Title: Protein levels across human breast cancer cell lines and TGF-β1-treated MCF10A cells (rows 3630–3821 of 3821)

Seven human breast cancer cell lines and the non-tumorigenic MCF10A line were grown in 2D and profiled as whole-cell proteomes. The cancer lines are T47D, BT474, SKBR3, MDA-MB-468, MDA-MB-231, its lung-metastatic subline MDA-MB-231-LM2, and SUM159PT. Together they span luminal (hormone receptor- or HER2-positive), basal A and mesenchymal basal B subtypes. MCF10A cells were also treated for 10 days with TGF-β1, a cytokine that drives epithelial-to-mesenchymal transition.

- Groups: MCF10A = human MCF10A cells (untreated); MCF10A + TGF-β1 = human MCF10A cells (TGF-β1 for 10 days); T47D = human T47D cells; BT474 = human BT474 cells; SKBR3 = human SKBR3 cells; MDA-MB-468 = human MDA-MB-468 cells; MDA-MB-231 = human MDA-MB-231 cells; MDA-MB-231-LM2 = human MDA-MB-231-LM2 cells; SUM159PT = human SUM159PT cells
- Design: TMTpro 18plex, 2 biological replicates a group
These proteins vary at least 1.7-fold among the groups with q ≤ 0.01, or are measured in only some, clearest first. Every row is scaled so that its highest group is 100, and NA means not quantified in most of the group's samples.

gene	name	MCF10A	MCF10A + TGF-β1	T47D	BT474	SKBR3	MDA-MB-468	MDA-MB-231	MDA-MB-231-LM2	SUM159PT
PPP1R21	Protein phosphatase 1 regulatory subunit 21	74	84	85	69	100	80	63	56	70
RNASEL	2-5A-dependent ribonuclease	73	82	89	90	87	72	70	55	100
NBEAL1	Neurobeachin-like protein 1	69	100	82	56	87	77	64	63	79
NUDT15	Nucleotide triphosphate diphosphatase NUDT15	87	65	54	54	57	49	100	78	60
NFYC	Nuclear transcription factor Y subunit gamma	58	52	67	68	100	93	68	70	57
RPL17	Large ribosomal subunit protein uL22	100	83	66	54	74	76	84	73	91
SUMO1	Small ubiquitin-related modifier 1	78	67	55	65	72	100	62	73	86
CENPN	Centromere protein N	62	57	65	76	73	71	100	97	70
KPNA1	Importin subunit alpha-5	79	76	83	100	57	88	85	73	77
GOLT1B	Vesicle transport protein GOT1B	70	100	55	58	50	52	54	58	60
RAP2C	Ras-related protein Rap-2c	58	62	67	53	59	100	63	71	52
SUMF1	Formylglycine-generating enzyme	64	72	100	55	67	67	60	97	91
NOL8	Nucleolar protein 8	77	51	57	63	72	73	92	100	64
BLTP3B	Bridge-like lipid transfer protein family member 3B	60	67	80	64	100	63	61	65	54
RBM18	Probable RNA-binding protein 18	78	58	68	100	65	71	93	72	52
SPAG1	Sperm-associated antigen 1	90	95	87	88	65	100	89	96	54
AAK1	AP2-associated protein kinase 1	67	100	56	71	71	71	80	68	82
ATP5PF	ATP synthase peripheral stalk subunit F6, mitochondrial	96	77	94	100	83	79	57	62	86
TRAM1	Translocating chain-associated membrane protein 1	64	94	56	79	100	78	86	75	82
CYFIP2	Cytoplasmic FMR1-interacting protein 2	73	50	92	89	100	47	51	49	62
CENPU	Centromere protein U	56	52	67	88	62	76	95	100	59
SRSF5	Serine/arginine-rich splicing factor 5	70	56	62	100	65	84	65	75	76
NSD3	Histone-lysine N-methyltransferase NSD3	82	58	62	61	56	64	65	77	100
ZFX	Zinc finger X-chromosomal protein	87	70	57	100	94	69	66	69	98
MSL2	E3 ubiquitin-protein ligase MSL2	70	77	53	65	56	61	68	65	100
ENO1	Alpha-enolase	69	76	59	51	86	67	63	84	100
TDRD7	Tudor domain-containing protein 7	73	100	55	56	97	81	71	73	71
MED22	Mediator of RNA polymerase II transcription subunit 22	71	53	79	68	50	59	100	91	66
TMEM168	Transmembrane protein 168	67	74	100	71	97	62	49	61	74
NRM	Nurim	59	78	63	54	69	62	83	96	100
COX5A	Cytochrome c oxidase subunit 5A, mitochondrial	89	63	100	91	70	85	52	56	66
TBC1D17	TBC1 domain family member 17	58	85	83	75	100	91	61	57	74
GDAP2	Ganglioside-induced differentiation-associated protein 2	54	81	82	73	83	100	63	61	58
FBXL8	F-box/LRR-repeat protein 8	62	68	81	88	80	100	55	51	61
DNPH1	5-hydroxymethyl-dUMP N-hydrolase	100	85	93	75	95	99	54	63	95
EMD	Emerin	54	65	63	57	57	100	51	63	63
PHRF1	PHD and RING finger domain-containing protein 1	80	93	57	64	98	88	80	87	100
LRCH3	DISP complex protein LRCH3	68	100	60	55	62	63	67	78	80
ASPM	Abnormal spindle-like microcephaly-associated protein	59	52	57	71	70	77	100	99	60
GMFB	Glia maturation factor beta	61	64	71	82	57	57	100	87	62
ZFP91	E3 ubiquitin-protein ligase ZFP91	74	58	90	100	82	91	89	89	92
KLC3	Kinesin light chain 3	70	71	69	63	94	100	72	73	51
NDUFB1	NADH dehydrogenase [ubiquinone] 1 beta subcomplex subunit 1	82	66	72	96	100	70	56	63	71
AAR2	Protein AAR2 homolog	65	57	78	74	100	77	95	92	67
POMP	Proteasome maturation protein	81	57	95	77	72	100	82	70	91
ATXN7L3B	Ataxin-7-like protein 3B	75	78	96	100	51	58	85	93	79
PRKAB2	5'-AMP-activated protein kinase subunit beta-2	77	86	100	54	91	71	65	63	75
SMG6	Telomerase-binding protein EST1A	70	81	79	96	55	60	84	100	75
ZNF592	Zinc finger protein 592	58	52	58	57	59	61	67	100	68
PAN2	PAN2-PAN3 deadenylation complex catalytic subunit PAN2	66	66	100	75	89	53	54	67	95
HAUS5	HAUS augmin-like complex subunit 5	69	66	67	57	63	72	90	100	72
SLC27A1	Long-chain fatty acid transport protein 1	58	73	100	67	65	67	85	73	88
PRKACA	cAMP-dependent protein kinase catalytic subunit alpha	55	78	84	98	77	95	100	81	91
MDP1	Magnesium-dependent phosphatase 1	48	47	87	100	93	50	79	91	80
DVL1	Segment polarity protein dishevelled homolog DVL-1	100	98	57	59	60	63	61	79	79
ATG2A	Autophagy-related protein 2 homolog A	55	59	71	100	73	69	66	67	57
UFM1	Ubiquitin-fold modifier 1	63	100	62	53	62	67	76	69	81
RAPGEF2	Rap guanine nucleotide exchange factor 2	66	81	65	66	50	69	66	83	100
RPL26	Large ribosomal subunit protein uL24	100	92	76	57	77	81	98	79	84
DHX34	Probable ATP-dependent RNA helicase DHX34	63	56	97	86	95	100	74	66	64
UBAP2	Ubiquitin-associated protein 2	60	72	64	56	67	62	86	100	66
GOT2	Aspartate aminotransferase, mitochondrial	61	58	68	100	89	63	79	70	68
ITPRIPL2	Inositol 1,4,5-trisphosphate receptor-interacting protein-like 2	77	100	66	91	55	82	69	74	89
IQSEC2	IQ motif and SEC7 domain-containing protein 2	66	66	66	55	54	57	82	100	88
ZDHHC3	Palmitoyltransferase ZDHHC3	59	63	61	100	50	61	57	63	56
MRPL53	Large ribosomal subunit protein mL53	73	58	100	75	83	67	57	64	65
CAMKK2	Calcium/calmodulin-dependent protein kinase kinase 2	100	82	90	93	57	82	70	65	80
MAPK12	Mitogen-activated protein kinase 12	79	69	51	77	48	54	56	63	100
RSRC2	Arginine/serine-rich coiled-coil protein 2	81	78	78	68	55	66	100	91	71
POLE4	DNA polymerase epsilon subunit 4	79	59	62	64	54	71	86	100	88
LIN7C	Protein lin-7 homolog C	69	67	100	65	93	82	58	54	73
YJU2	Splicing factor YJU2	68	56	60	62	72	70	75	100	76
TGS1	Trimethylguanosine synthase	100	63	78	54	78	71	85	73	80
BMP2K	BMP-2-inducible protein kinase	71	78	55	64	59	57	97	100	75
SNAPIN	SNARE-associated protein Snapin	64	71	100	81	52	76	64	73	64
PDLIM2	PDZ and LIM domain protein 2	58	55	59	50	70	55	51	100	65
AKAP11	A-kinase anchor protein 11	67	78	57	53	54	76	100	78	91
XIAP	E3 ubiquitin-protein ligase XIAP	62	90	62	56	56	100	73	91	74
SIRT6	NAD-dependent protein deacylase sirtuin-6	81	80	66	57	67	58	67	100	79
NUMBL	Numb-like protein	44	98	73	98	59	50	54	70	100
ELP4	Elongator complex protein 4	73	77	80	65	57	72	83	100	72
SLC30A9	Proton-coupled zinc antiporter SLC30A9, mitochondrial	50	58	74	100	56	51	58	61	64
PRPF38B	Pre-mRNA-splicing factor 38B	99	73	55	69	65	84	96	100	62
TRAPPC1	Trafficking protein particle complex subunit 1	55	67	100	73	58	69	69	68	55
CNBP	CCHC-type zinc finger nucleic acid binding protein	100	75	57	53	58	87	80	70	76
BCL10	B-cell lymphoma/leukemia 10	84	91	56	62	83	100	87	84	74
APPBP2	Amyloid protein-binding protein 2	68	75	73	100	55	60	77	69	68
RPS21	Small ribosomal subunit protein eS21	94	100	69	56	77	69	83	69	94
STYX	Serine/threonine/tyrosine-interacting protein	66	53	85	62	51	73	100	68	67
IRX2	Iroquois-class homeodomain protein IRX-2	47	80	40	48	42	49	54	67	100
NMNAT1	Nicotinamide/nicotinic acid mononucleotide adenylyltransferase 1	78	78	56	71	87	67	85	100	83
RPL36AL	Ribosomal protein eL42-like	100	68	54	47	59	68	68	43	78
CRTC2	CREB-regulated transcription coactivator 2	52	62	77	100	79	95	71	67	69
JAK1	Tyrosine-protein kinase JAK1	66	100	57	61	77	81	88	75	85
DNMT3B	DNA (cytosine-5)-methyltransferase 3B	51	53	62	100	66	72	64	70	70
SCAF4	SR-related and CTD-associated factor 4	63	64	57	69	63	75	100	72	62
ATG5	Autophagy protein 5	82	89	53	81	72	100	71	57	90
BABAM1	BRISC and BRCA1-A complex member 1	60	72	65	72	55	62	100	70	60
ANKRD16	Ankyrin repeat domain-containing protein 16	75	60	96	67	100	58	62	74	60
MED21	Mediator of RNA polymerase II transcription subunit 21	80	73	98	85	57	87	100	96	86
BRI3BP	BRI3-binding protein	64	62	77	100	68	72	54	59	52
ZNHIT3	Zinc finger HIT domain-containing protein 3	87	57	96	69	74	80	100	80	72
C1orf122	Uncharacterized protein C1orf122	71	65	56	60	67	100	57	58	55
NIPSNAP3A	Protein NipSnap homolog 3A	48	66	100	69	56	65	61	67	61
EXT2	Exostosin-2	63	81	70	58	56	100	64	65	86
KNL1	Outer kinetochore KNL1 complex subunit KNL1	60	61	67	56	62	70	93	100	56
FHIP2B	FHF complex subunit HOOK-interacting protein 2B	53	91	70	100	68	58	53	55	62
CCDC186	Coiled-coil domain-containing protein 186	70	86	57	59	100	93	56	56	77
TTC1	Tetratricopeptide repeat protein 1	100	77	92	62	56	79	83	83	71
PPP3R1	Calcineurin subunit B type 1	77	94	73	92	57	87	97	100	75
DPF2	Zinc finger protein ubi-d4	82	80	55	100	97	87	80	72	98
E2F4	Transcription factor E2F4	100	86	82	62	58	85	85	63	87
SCAPER	S phase cyclin A-associated protein in the endoplasmic reticulum	55	69	69	73	50	72	66	100	81
UBE2D3	Ubiquitin-conjugating enzyme E2 D3	95	93	57	70	76	64	96	100	70
EIF4ENIF1	Eukaryotic translation initiation factor 4E transporter	75	82	77	100	58	83	59	65	76
GOLPH3L	Golgi phosphoprotein 3-like	67	100	64	59	73	54	60	54	63
POLG2	DNA polymerase subunit gamma-2	85	56	81	100	84	56	72	78	76
KDM1B	Lysine-specific histone demethylase 2	67	58	100	53	80	71	53	66	68
TIMM10	Mitochondrial import inner membrane translocase subunit Tim10	65	57	99	77	100	94	68	77	53
HOMER1	Homer protein homolog 1	100	84	70	47	48	85	53	44	66
MAP3K2	Mitogen-activated protein kinase kinase kinase 2	68	100	61	54	77	84	65	77	96
RPS27	Small ribosomal subunit protein eS27	90	80	69	55	71	77	78	74	100
CLK1	Dual specificity protein kinase CLK1	100	81	60	97	56	85	98	82	69
WASHC3	WASH complex subunit 3	72	100	90	70	68	57	78	69	88
RAI1	Retinoic acid-induced protein 1	70	51	65	80	79	100	76	74	64
RPL37	Large ribosomal subunit protein eL37	100	77	68	56	72	78	86	65	84
KGD4	Alpha-ketoglutarate dehydrogenase component 4	76	69	74	80	100	63	57	62	68
PRKAA1	5'-AMP-activated protein kinase catalytic subunit alpha-1	57	77	93	73	60	65	100	84	68
TMSB10	Thymosin beta-10	86	100	52	62	61	65	68	74	93
EMC3	ER membrane protein complex subunit 3	96	91	100	73	56	88	98	95	82
CCDC97	Coiled-coil domain-containing protein 97	60	59	61	87	91	100	57	57	70
TBP	TATA-box-binding protein	77	57	76	75	74	76	100	77	70
WWP2	NEDD4-like E3 ubiquitin-protein ligase WWP2	67	72	76	66	53	52	100	61	66
EMG1	Ribosomal RNA small subunit methyltransferase NEP1	100	70	55	57	83	77	81	82	78
CDKN2AIPNL	CDKN2AIP N-terminal-like protein	89	76	86	67	56	75	81	100	77
RBM41	RNA-binding protein 41	78	73	90	68	83	100	58	91	79
RPS29	Small ribosomal subunit protein uS14	100	93	67	53	76	79	75	62	99
ZNF281	Zinc finger protein 281	72	100	74	55	59	92	90	96	70
PPP1R14B	Protein phosphatase 1 regulatory subunit 14B	86	77	54	100	71	76	68	73	83
C19orf25	UPF0449 protein C19orf25	76	83	100	98	80	72	56	80	79
ASF1A	Histone chaperone ASF1A	76	71	56	71	75	85	100	92	87
LRP10	Low-density lipoprotein receptor-related protein 10	55	73	47	71	73	74	86	100	66
NFIA	Nuclear factor 1 A-type	73	64	100	81	75	94	59	57	56
FBXW2	F-box/WD repeat-containing protein 2	62	97	69	100	57	64	51	61	57
TGFBRAP1	Transforming growth factor-beta receptor-associated protein 1	75	64	83	70	100	81	66	79	57
WDR37	WD repeat-containing protein 37	57	65	100	80	70	77	66	75	61
GNB2	Guanine nucleotide-binding protein G(I)/G(S)/G(T) subunit beta-2	72	83	57	76	100	91	67	69	83
TMEM147	BOS complex subunit TMEM147	77	89	56	100	57	78	80	85	95
FXN	Frataxin, mitochondrial	100	84	63	67	57	66	87	92	71
SRP14	Signal recognition particle 14 kDa protein	74	74	75	79	67	57	68	63	100
MSRB2	Methionine-R-sulfoxide reductase B2, mitochondrial	72	80	69	100	80	50	59	64	82
AP4B1	AP-4 complex subunit beta-1	85	100	81	56	89	79	73	72	69
ARL6IP1	ADP-ribosylation factor-like protein 6-interacting protein 1	58	83	100	77	64	70	83	79	68
EXPH5	Exophilin-5	65	55	81	80	99	100	67	81	56
PPFIA3	Liprin-alpha-3	61	82	66	58	65	100	54	65	99
EIF2B3	Translation initiation factor eIF2B subunit gamma	72	69	61	74	100	84	80	58	83
APPL2	DCC-interacting protein 13-beta	53	89	68	100	76	57	73	73	82
APIP	Methylthioribulose-1-phosphate dehydratase	52	52	57	56	72	100	53	57	60
CKAP2L	Cytoskeleton-associated protein 2-like	59	61	58	54	53	69	73	100	65
ITSN1	Intersectin-1	64	68	58	58	67	57	70	56	100
GLRX5	Glutaredoxin-related protein 5, mitochondrial	78	57	95	100	76	75	59	67	74
H6PD	GDH/6PGL endoplasmic bifunctional protein	64	91	65	88	62	55	69	73	100
PFDN4	Prefoldin subunit 4	84	78	78	89	79	57	98	100	76
RAB2B	Ras-related protein Rab-2B	56	84	61	100	52	63	76	98	79
TRMT61A	tRNA (adenine(58)-N(1))-methyltransferase catalytic subunit TRMT61A	100	85	72	62	61	77	87	90	57
GSDMD	Gasdermin-D	72	85	82	54	92	86	75	100	95
UQCC6	Ubiquinol-cytochrome c reductase complex assembly factor 6	77	59	100	87	79	71	84	66	54
SMG7	Nonsense-mediated mRNA decay factor SMG7	71	74	100	72	74	82	67	68	56
TTC3	E3 ubiquitin-protein ligase TTC3	95	100	55	72	64	67	68	75	98
MSI1	RNA-binding protein Musashi homolog 1	54	54	100	96	58	74	65	48	53
SH3BP5L	SH3 domain-binding protein 5-like	60	100	57	62	46	68	60	68	47
MAPK8IP3	C-Jun-amino-terminal kinase-interacting protein 3	76	71	84	46	84	45	78	100	76
CDK11A	Cyclin-dependent kinase 11A	70	82	86	80	86	57	93	88	100
CDS2	Phosphatidate cytidylyltransferase 2	71	77	70	100	81	77	58	65	57
AGO1	Protein argonaute-1	59	65	75	83	54	100	69	72	57
RPS27A	Ubiquitin-ribosomal protein eS31 fusion protein	100	78	59	51	65	68	73	61	82
REEP4	Receptor expression-enhancing protein 4	91	100	82	84	73	89	57	87	80
TSC22D2	TSC22 domain family protein 2	73	100	78	67	54	67	98	99	76
PPIL4	Peptidyl-prolyl cis-trans isomerase-like 4	64	68	63	58	95	70	100	76	70
KTI12	Protein KTI12 homolog	88	77	57	67	81	94	100	81	77
ZNF106	Zinc finger protein 106	67	64	70	56	100	82	74	86	65
ATRIP	ATR-interacting protein	88	56	97	79	84	83	94	100	92
NKTR	NK-tumor recognition protein	83	84	99	100	91	70	79	55	73
NUDT9	ADP-ribose pyrophosphatase, mitochondrial	72	66	77	82	100	75	57	64	74
KIF1B	Kinesin-like protein KIF1B	69	61	73	61	75	100	55	54	74
H2AC25	Histone H2A type 3	69	58	58	71	56	89	63	78	100
RFC3	Replication factor C subunit 3	65	52	100	67	64	84	95	86	69
TECPR2	Tectonin beta-propeller repeat-containing protein 2	63	81	83	100	56	65	83	74	81
NRF1	Nuclear respiratory factor 1	64	52	69	66	100	64	69	75	74
PACS2	Phosphofurin acidic cluster sorting protein 2	60	69	86	100	56	88	54	77	71
EPHB4	Ephrin type-B receptor 4	80	72	94	100	98	77	57	72	99
H3-4	Histone H3.1t	80	56	77	82	81	100	96	89	87